# Human skin proteome across healthy skin, eczema, and early and advanced mycosis fungoides

Skin biopsies from the torso or limbs were taken from healthy donors, from people with eczema, and from patients with early-stage or advanced-stage mycosis fungoides, and each whole piece of tissue was ground and profiled. Mycosis fungoides is the most common cutaneous T-cell lymphoma. Early stages appear as patches and plaques that can resemble inflammatory skin disease, while advanced stages form tumours and can spread to lymph nodes, blood and organs. Eczema serves as an inflammatory control because it is a common clinical mimic of early disease.

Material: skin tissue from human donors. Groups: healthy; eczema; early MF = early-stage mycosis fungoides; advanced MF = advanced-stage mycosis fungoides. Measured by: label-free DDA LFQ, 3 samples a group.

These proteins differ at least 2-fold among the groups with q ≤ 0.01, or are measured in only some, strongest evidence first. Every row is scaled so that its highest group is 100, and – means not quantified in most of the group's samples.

| gene | accession | protein name | healthy | eczema | early MF | advanced MF |
| --- | --- | --- | --- | --- | --- | --- |
| TNXB/TNXA/TIFA | P22105 | Tenascin-X | 100 | 45 | 34 | <1 |
| CMA1 | P23946 | Chymase | 100 | 21 | 46 | 1 |
| OLFML1 | Q6UWY5 | Olfactomedin-like protein 1 | 100 | 69 | 35 | 3 |
| PHGDH | O43175 | D-3-phosphoglycerate dehydrogenase | 100 | 96 | 49 | 6 |
| ANXA8L1 | Q5VT79 | Annexin A8-like protein 1 | 82 | 100 | 64 | 6 |
| ADIRF | Q15847 | Adipogenesis regulatory factor | 100 | 45 | 36 | 6 |
| AZGP1 | P25311 | Zinc-alpha-2-glycoprotein | 100 | 54 | 51 | 11 |
| S100A14 | Q9HCY8 | Protein S100-A14 | 100 | 84 | 70 | 8 |
| CKB | P12277 | Creatine kinase B-type | 100 | 71 | 68 | 8 |
| ITGA6 | P23229 | Integrin alpha-6 | 100 | 81 | 85 | 11 |

Most of the proteins that vary are highest in healthy or eczematous skin and lowest in advanced mycosis fungoides. They include dermal matrix proteins (tenascin-X, olfactomedin-like protein 1), the mast-cell protease chymase, and epithelial proteins such as S100-A14, integrin alpha-6 and annexin A8-like protein 1. This probably reflects normal epidermis and dermis being displaced by dense lymphoma infiltrate, not regulation within the same cells, and biopsies came from mixed body sites.